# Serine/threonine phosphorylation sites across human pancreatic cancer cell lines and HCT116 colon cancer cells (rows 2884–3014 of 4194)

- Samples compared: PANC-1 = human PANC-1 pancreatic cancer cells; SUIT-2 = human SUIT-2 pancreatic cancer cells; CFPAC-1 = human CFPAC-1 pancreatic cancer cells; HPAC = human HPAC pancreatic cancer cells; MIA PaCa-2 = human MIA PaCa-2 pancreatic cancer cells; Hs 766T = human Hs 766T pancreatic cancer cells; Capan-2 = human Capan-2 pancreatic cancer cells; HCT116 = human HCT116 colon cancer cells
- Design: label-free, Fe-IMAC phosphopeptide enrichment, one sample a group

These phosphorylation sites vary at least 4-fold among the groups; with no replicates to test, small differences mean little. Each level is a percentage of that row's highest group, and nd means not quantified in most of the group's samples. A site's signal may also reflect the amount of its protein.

| gene | residue | accession | protein name | PANC-1 | SUIT-2 | CFPAC-1 | HPAC | MIA PaCa-2 | Hs 766T | Capan-2 | HCT116 |
| --- | --- | --- | --- | --- | --- | --- | --- | --- | --- | --- | --- |
| CDC42EP3 | S144 | Q9UKI2 | Cdc42 effector protein 3 | nd | 100 | 23 | 70 | nd | nd | nd | 13 |
| PLEKHA2 | S314 | Q9HB19 | Pleckstrin homology domain-containing family A member 2 | nd | 9 | 100 | 46 | 23 | 30 | 34 | nd |
| MATR3 | S188 | P43243 | Matrin-3 | 68 | 79 | 100 | 32 | 54 | 71 | 43 | 15 |
| TOP2B | S1522 and/or S1524 | Q02880 | DNA topoisomerase 2-beta | 41 | 55 | 24 | 95 | 79 | 60 | 100 | 50 |
| LAD1 | S272 | O00515 | Ladinin-1 | nd | nd | 100 | 15 | nd | nd | 57 | 40 |
| PDLIM4 | S165 | P50479 | PDZ and LIM domain protein 4 | nd | 6 | 100 | nd | nd | nd | nd | nd |
| PI4KB | S511 | Q9UBF8 | Phosphatidylinositol 4-kinase beta | 83 | 56 | 43 | 43 | 79 | 97 | 100 | 22 |
| TFAM | S195 | Q00059 | Transcription factor A, mitochondrial | 72 | 23 | 61 | 51 | 100 | nd | 61 | 15 |
| RRM2 | T33 | P31350 | Ribonucleoside-diphosphate reductase subunit M2 | 58 | 21 | nd | nd | nd | 38 | 22 | 100 |
| EPB41L1 | S541 | Q9H4G0 | Band 4.1-like protein 1 | nd | nd | 37 | 59 | 7 | 100 | 47 | nd |
| MIDEAS | S461 | Q6PJG2 | Mitotic deacetylase-associated SANT domain protein | 83 | 45 | 88 | 100 | 61 | 44 | 70 | 19 |
| CLTA | S105 | P09496 | Clathrin light chain A | 13 | 16 | 100 | nd | nd | nd | nd | 22 |
| LIMD1 | S272 | Q9UGP4 | LIM domain-containing protein 1 | 100 | 47 | 24 | 24 | nd | 83 | 34 | 47 |
| SRGAP1 | S906 | Q7Z6B7 | SLIT-ROBO Rho GTPase-activating protein 1 | 53 | 100 | 34 | 54 | 84 | 25 | 25 | 16 |
| SOX7 | S166 | Q9BT81 | Transcription factor SOX-7 | 5 | nd | nd | nd | nd | 100 | nd | nd |
| CBL | S452 | P22681 | E3 ubiquitin-protein ligase CBL | 100 | 44 | 52 | 19 | 32 | 50 | 59 | nd |
| PLEKHA6 | S842 | Q9Y2H5 | Pleckstrin homology domain-containing family A member 6 | nd | 100 | 71 | 80 | 49 | nd | 71 | 6 |
| PLEKHG5 | S903 | O94827 | Pleckstrin homology domain-containing family G member 5 | 16 | nd | nd | nd | nd | 100 | 6 | 4 |
| SARG | S502 | Q9BW04 | Specifically androgen-regulated gene protein | nd | nd | 37 | 100 | 10 | 13 | 77 | nd |
| SRRM2 | S1444 | Q9UQ35 | Serine/arginine repetitive matrix protein 2 | 70 | 39 | 25 | 72 | 57 | 86 | 100 | 61 |
| MORC2 | S725 | Q9Y6X9 | ATPase MORC2 | 100 | 80 | 22 | 34 | 67 | 94 | nd | 87 |
| F11R | S284 | Q9Y624 | Junctional adhesion molecule A | 41 | 3 | 61 | 17 | 5 | 78 | 100 | 22 |
| XPR1 | T690 | Q9UBH6 | Solute carrier family 53 member 1 | 37 | 32 | 28 | 27 | 24 | 100 | 63 | 54 |
| CAVIN2 | S364 | O95810 | Caveolae-associated protein 2 | nd | 64 | nd | nd | 84 | 100 | 8 | nd |
| KIAA1671 | S1224 | Q9BY89 | Uncharacterized protein KIAA1671 | 66 | 35 | 100 | 46 | 24 | 100 | 33 | 35 |
| PRKCA | S319 | P17252 | Protein kinase C alpha type | 19 | 18 | 100 | 7 | 19 | 16 | nd | nd |
| PUM2 | S178 | Q8TB72 | Pumilio homolog 2 | 32 | 33 | 46 | 31 | 36 | 11 | 18 | 100 |
| ROCK2 | S1134 | O75116 | Rho-associated protein kinase 2 | 63 | nd | 100 | nd | 89 | 38 | 40 | 9 |
| RBMX/RBMXL1 | S249 | P38159 | RNA-binding motif protein, X chromosome | nd | 100 | 7 | 100 | 77 | 54 | 94 | 99 |
| NASP | T390 | P49321 | Nuclear autoantigenic sperm protein | 62 | 18 | 100 | 32 | 17 | nd | nd | nd |
| SUCO | S1081 | Q9UBS9 | SUN domain-containing ossification factor | 17 | 12 | 100 | 34 | 8 | nd | 28 | 11 |
| USP36 | S952 | Q9P275 | Ubiquitin carboxyl-terminal hydrolase 36 | 29 | 39 | 10 | nd | 63 | 32 | 15 | 100 |
| GPATCH2 | S115 and/or S117 | Q9NW75 | G patch domain-containing protein 2 | 20 | 10 | 25 | 37 | 29 | 55 | 100 | 54 |
| PLEKHG3 | S1154 and/or S1168 | A1L390 | Pleckstrin homology domain-containing family G member 3 | 10 | nd | 100 | 69 | nd | nd | 40 | 59 |
| SAP30L | S99 | Q9HAJ7 | Histone deacetylase complex subunit SAP30L | 24 | 36 | 57 | 71 | 50 | 42 | 100 | 12 |
| STIM1 | S608 | Q13586 | Stromal interaction molecule 1 | 100 | nd | 62 | 18 | 26 | nd | nd | nd |
| LMNA | S619 | P02545 | Prelamin-A/C | 18 | nd | 43 | 87 | 14 | nd | 33 | 100 |
| RSF1 | S1310 | Q96T23 | Remodeling and spacing factor 1 | 63 | 81 | 18 | 100 | 59 | 52 | 78 | 26 |
| ATG4B | S383 | Q9Y4P1 | Cysteine protease ATG4B | nd | 100 | 77 | 29 | 5 | 15 | nd | 17 |
| ERBB2 | S998 | P04626 | Receptor tyrosine-protein kinase erbB-2 | nd | 6 | 100 | 29 | 14 | 2 | 16 | nd |
| ANKRD13D | S552 and/or T556 | Q6ZTN6 | Ankyrin repeat domain-containing protein 13D | 20 | 46 | 37 | 100 | 37 | 97 | 35 | 35 |
| HSPB1 | S15 | P04792 | Heat shock protein beta-1 | 29 | 10 | 7 | 8 | 10 | 17 | 17 | 100 |
| ERCC6L | S14 | Q2NKX8 | DNA excision repair protein ERCC-6-like | 100 | 65 | nd | nd | 25 | 24 | nd | 87 |
| MACF1 | S619 | O94854-2 | Microtubule-actin cross-linking factor 1, isoforms 6/7 | 53 | 100 | 67 | 44 | 33 | 20 | 16 | 6 |
| SLC20A2 | S253 | Q08357 | Sodium-dependent phosphate transporter 2 | nd | nd | nd | 96 | nd | 24 | 100 | 25 |
| CAMK2D | T337 | Q13557 | Calcium/calmodulin-dependent protein kinase type II subunit delta | 34 | 44 | 72 | 89 | nd | 100 | 24 | 21 |
| PHRF1 | S991 | Q9P1Y6 | PHD and RING finger domain-containing protein 1 | 99 | 4 | 24 | 51 | 58 | 57 | 100 | 86 |
| SPAG9 | S332 | O60271 | C-Jun-amino-terminal kinase-interacting protein 4 | 100 | 93 | 89 | nd | 28 | nd | 32 | 16 |
| SPAG9 | S329 | O60271 | C-Jun-amino-terminal kinase-interacting protein 4 | 100 | 93 | 89 | nd | nd | 50 | 32 | 16 |
| SLC14A1 | S4 | Q13336 | Urea transporter 1 | nd | 31 | 100 | 20 | nd | 13 | nd | nd |
| PSIP1 | T141 | O75475 | PC4 and SFRS1-interacting protein | 23 | 83 | nd | nd | nd | 84 | 47 | 100 |
| DPYSL2 | S518 | Q16555 | Dihydropyrimidinase-related protein 2 | 28 | 72 | 19 | 26 | 29 | 100 | nd | 26 |
| LMO7 | S805 | Q8WWI1 | LIM domain only protein 7 | nd | 4 | 49 | 100 | 5 | 41 | 36 | nd |
| DLG5 | T1011 | Q8TDM6 | Disks large homolog 5 | 40 | 22 | 33 | 38 | 27 | 100 | 51 | 36 |
| CDS1 | S35 | Q92903 | Phosphatidate cytidylyltransferase 1 | 9 | nd | 67 | 72 | nd | nd | 100 | 28 |
| TGFB1I1 | S194 | O43294 | Transforming growth factor beta-1-induced transcript 1 protein | 20 | 68 | 100 | 24 | 80 | 66 | nd | nd |
| ARHGAP1 | S50 | Q07960 | Rho GTPase-activating protein 1 | 22 | nd | nd | nd | 95 | 100 | 24 | nd |
| KLF3 | S250 | P57682 | Krueppel-like factor 3 | nd | 21 | 61 | 100 | 27 | 41 | 74 | 16 |
| SPIRE1 | T509 | Q08AE8 | Protein spire homolog 1 | 100 | 26 | nd | nd | 69 | 40 | nd | 20 |
| PARP4 | T1494 | Q9UKK3 | Protein mono-ADP-ribosyltransferase PARP4 | 43 | 6 | 33 | 19 | 19 | 100 | 91 | 9 |
| KIF13A | S1698 | Q9H1H9 | Kinesin-like protein KIF13A | 85 | 28 | 100 | 30 | 19 | 55 | 24 | 55 |
| OSBP | S240 | P22059 | Oxysterol-binding protein 1 | 34 | 20 | 91 | 21 | 35 | 20 | 22 | 100 |
| MET | S990 | P08581 | Hepatocyte growth factor receptor | 30 | 13 | 72 | 54 | 16 | 99 | 100 | nd |
| MYBBP1A | S775 | Q9BQG0 | Myb-binding protein 1A | nd | 93 | 29 | 40 | 81 | 52 | 21 | 100 |
| DDX51 | S103 | Q8N8A6 | ATP-dependent RNA helicase DDX51 | 51 | 89 | 22 | 55 | 41 | 73 | 32 | 100 |
| CDC42EP4 | S322 | Q9H3Q1 | Cdc42 effector protein 4 | 42 | 43 | 100 | 73 | 20 | 29 | 29 | nd |
| MAK16 | S199 | Q9BXY0 | Protein MAK16 homolog | nd | 34 | nd | nd | 21 | 37 | 27 | 100 |
| FCHO2 | S391 | Q0JRZ9 | F-BAR domain only protein 2 | nd | nd | nd | 100 | 24 | nd | nd | 13 |
| SCEL | S196 | O95171 | Sciellin | nd | nd | nd | 100 | nd | nd | 16 | nd |
| ITPRID2 | S273 | P28290 | Protein ITPRID2 | nd | nd | nd | nd | nd | nd | 18 | 100 |
| UCKL1 | S56 | Q9NWZ5 | Uridine-cytidine kinase-like 1 | 57 | 35 | nd | 17 | 95 | nd | 36 | 100 |
| MTCL1 | S77 | Q9Y4B5 | Microtubule cross-linking factor 1 | 50 | 100 | 52 | nd | 83 | nd | 17 | 34 |
| SLC5A3 | S594 | P53794 | Sodium/myo-inositol cotransporter | 12 | 26 | 100 | 31 | 22 | 13 | 66 | 15 |
| SURF2 | T190 | Q15527 | Surfeit locus protein 2 | 23 | 15 | nd | 49 | 18 | 51 | 24 | 100 |
| MCM3 | T674 | P25205 | DNA replication licensing factor MCM3 | 44 | 47 | 23 | 44 | 63 | 49 | 56 | 100 |
| CLIP1/CLIP2 | S348 | P30622 | CAP-Gly domain-containing linker protein 1 | nd | nd | nd | 7 | 100 | nd | 12 | 15 |
| RPS27/RPS27L | S78 | P42677 | Small ribosomal subunit protein eS27 | 86 | 24 | 100 | 19 | 32 | 46 | 15 | 36 |
| PLCG1 | S1248 | P19174 | 1-phosphatidylinositol 4,5-bisphosphate phosphodiesterase gamma-1 | 19 | 17 | 35 | 7 | 48 | 100 | 5 | 12 |
| TPD52 | S223 | P55327 | Tumor protein D52 | 100 | 88 | 85 | 33 | 36 | 19 | nd | 41 |
| OIP5 | T14 | O43482 | Protein Mis18-beta | 35 | 23 | nd | 10 | 19 | nd | 20 | 100 |
| PLEKHA6 | S247 and/or S251 | Q9Y2H5 | Pleckstrin homology domain-containing family A member 6 | nd | 14 | 89 | 49 | nd | nd | 100 | nd |
| YWHAQ | S230 | P27348 | 14-3-3 protein theta | 100 | 22 | 14 | 14 | 24 | 62 | 36 | 18 |
| CAPRIN2 | T971 | Q6IMN6 | Caprin-2 | nd | 100 | nd | nd | nd | 20 | nd | nd |
| SLC20A1 | S417 | Q8WUM9 | Sodium-dependent phosphate transporter 1 | 17 | 16 | nd | nd | 78 | 33 | 23 | 100 |
| PSMA5 | S16 | P28066 | Proteasome subunit alpha type-5 | 31 | 49 | 63 | 20 | 33 | 93 | 25 | 100 |
| SPAG9 | S183 and/or S185 | O60271 | C-Jun-amino-terminal kinase-interacting protein 4 | 100 | 62 | 62 | 8 | 52 | 94 | 29 | nd |
| RIOK2 | S335 | Q9BVS4 | Serine/threonine-protein kinase RIO2 | 14 | nd | nd | nd | nd | nd | nd | 100 |
| FERMT2 | S159 | Q96AC1 | Fermitin family homolog 2 | 67 | 100 | 28 | 56 | 88 | 64 | 15 | 94 |
| DBNL | S24 | Q9UJU6 | Drebrin-like protein | nd | 24 | 100 | 93 | 11 | 64 | nd | 25 |
| SSRP1 | S659 | Q08945 | FACT complex subunit SSRP1 | 30 | 55 | 24 | 14 | 49 | 71 | 100 | 60 |
| ZNRF2 | S19 | Q8NHG8 | E3 ubiquitin-protein ligase ZNRF2 | 23 | 21 | 18 | 25 | 15 | 17 | 100 | 26 |
| PTTG2/PTTG1 | S165 | Q9NZH5 | Securin-2 | 58 | 100 | 33 | 21 | 76 | 73 | 50 | 34 |
| EDC4 | S871 | Q6P2E9 | Enhancer of mRNA-decapping protein 4 | nd | nd | nd | nd | 13 | 100 | 42 | 18 |
| SRRM1 | T416 | Q8IYB3 | Serine/arginine repetitive matrix protein 1 | 57 | 55 | 100 | 24 | 25 | 14 | 26 | 43 |
| SMAP | S15 | O00193 | Small acidic protein | 37 | 25 | 69 | 46 | 20 | 39 | 100 | 54 |
| EGFR | S991 | P00533 | Epidermal growth factor receptor | 54 | 56 | 100 | 24 | 96 | 26 | 36 | 20 |
| LARP1B | S60 | Q659C4 | La-related protein 1B | 58 | 74 | 41 | 34 | 23 | 39 | 27 | 100 |
| TTC4 | S51 | O95801 | Tetratricopeptide repeat protein 4 | 33 | 19 | nd | 26 | 28 | 36 | 11 | 100 |
| JPH2 | S469 | Q9BR39 | Junctophilin-2 | nd | 13 | nd | nd | nd | 100 | 30 | nd |
| ITPRID2 | S803 | P28290 | Protein ITPRID2 | 25 | 100 | 57 | 12 | 21 | 23 | 25 | 59 |
| ITPK1 | S396 | Q13572 | Inositol-tetrakisphosphate 1-kinase | nd | 59 | nd | nd | 40 | 100 | 35 | 15 |
| S100A16 | S2 | Q96FQ6 | Protein S100-A16 | nd | nd | 80 | 100 | 6 | 5 | 72 | 56 |
| SRGAP1 | T1001 | Q7Z6B7 | SLIT-ROBO Rho GTPase-activating protein 1 | 43 | 73 | 44 | 100 | 93 | 23 | 27 | 23 |
| SRGAP1 | S1005 | Q7Z6B7 | SLIT-ROBO Rho GTPase-activating protein 1 | nd | 73 | 44 | 100 | 93 | 23 | 27 | 23 |
| NFATC2 | S148 | Q13469 | Nuclear factor of activated T-cells, cytoplasmic 2 | nd | nd | 18 | nd | nd | 100 | nd | nd |
| ERF | S131 | P50548 | ETS domain-containing transcription factor ERF | 45 | 16 | nd | 51 | 33 | 22 | 79 | 100 |
| GPRC5A | T312 | Q8NFJ5 | Retinoic acid-induced protein 3 | nd | nd | nd | 100 | 10 | nd | 20 | nd |
| RPAP1 | S72 | Q9BWH6 | RNA polymerase II-associated protein 1 | 47 | 21 | 12 | nd | 17 | 30 | 16 | 100 |
| WDR44 | S96 | Q5JSH3 | WD repeat-containing protein 44 | nd | nd | 100 | 22 | 27 | 44 | 72 | 35 |
| ZDHHC5 | T348 | Q9C0B5 | Palmitoyltransferase ZDHHC5 | 74 | 90 | 100 | 91 | 71 | 41 | 47 | 15 |
| KANK2 | S540 | Q63ZY3 | KN motif and ankyrin repeat domain-containing protein 2 | 100 | 26 | 14 | 23 | 40 | 82 | 24 | 43 |
| CDK13 | T871 | Q14004 | Cyclin-dependent kinase 13 | 58 | 39 | 41 | 49 | 83 | 39 | 100 | 22 |
| PPFIBP2 | S363 | Q8ND30 | Liprin-beta-2 | 100 | 71 | 11 | 28 | 11 | nd | 40 | 11 |
| WWTR1 | S69 | Q9GZV5 | WW domain-containing transcription regulator protein 1 | 33 | 40 | 100 | 13 | nd | 24 | 16 | nd |
| ITPRID2 | S270 | P28290 | Protein ITPRID2 | 20 | 26 | 20 | nd | nd | 28 | 26 | 100 |
| RNF213 | S2273 | Q63HN8 | E3 ubiquitin-protein ligase RNF213 | 100 | 19 | 36 | 14 | 25 | 8 | 23 | nd |
| FLNB | S518 | O75369 | Filamin-B | 7 | 25 | 20 | 100 | nd | 11 | nd | nd |
| AFAP1 | S664 | Q8N556 | Actin filament-associated protein 1 | nd | nd | 7 | nd | 100 | 28 | nd | nd |
| NUP35 | S73 | Q8NFH5 | Nucleoporin NUP35 | 40 | 86 | 23 | 49 | 48 | 72 | 88 | 100 |
| KRT8 | S330 | P05787 | Keratin, type II cytoskeletal 8 | 21 | 41 | 8 | 100 | 73 | 41 | 47 | 8 |
| CDK13 | T1058 | Q14004 | Cyclin-dependent kinase 13 | 59 | 42 | 43 | 80 | 96 | 22 | 100 | 38 |
| CDK13 | S1054 | Q14004 | Cyclin-dependent kinase 13 | 59 | 42 | nd | 80 | 96 | 22 | 100 | 38 |
| CDC42EP1 | S121 | Q00587 | Cdc42 effector protein 1 | 63 | 35 | 100 | 74 | 32 | nd | 20 | 20 |
| HEATR6 | S643 | Q6AI08 | HEAT repeat-containing protein 6 | 36 | 29 | 67 | 70 | nd | 27 | 17 | 100 |
| SPTBN1 | S2358 | Q01082 | Spectrin beta chain, non-erythrocytic 1 | 85 | 62 | 100 | 57 | 20 | 79 | 26 | 11 |
| TNIK | S548 | Q9UKE5 | TRAF2 and NCK-interacting protein kinase | 12 | 24 | 61 | 80 | 61 | nd | 33 | 100 |
| PAPOLA | S24 | P51003 | Poly(A) polymerase alpha | 17 | 100 | nd | nd | 60 | nd | 36 | nd |
| PIK3AP1 | S174 | Q6ZUJ8 | Phosphoinositide 3-kinase adapter protein 1 | nd | 16 | 100 | nd | nd | nd | nd | nd |
| TCOF1 | T249 | Q13428 | Treacle protein | 58 | 100 | 31 | 21 | 70 | 72 | 58 | 98 |
| STK10 | S13 | O94804 | Serine/threonine-protein kinase 10 | 14 | 14 | 36 | 7 | 13 | 100 | 37 | nd |
| PTPN14 | T323 and/or S328 | Q15678 | Tyrosine-protein phosphatase non-receptor type 14 | 43 | nd | 100 | nd | 17 | 18 | 14 | nd |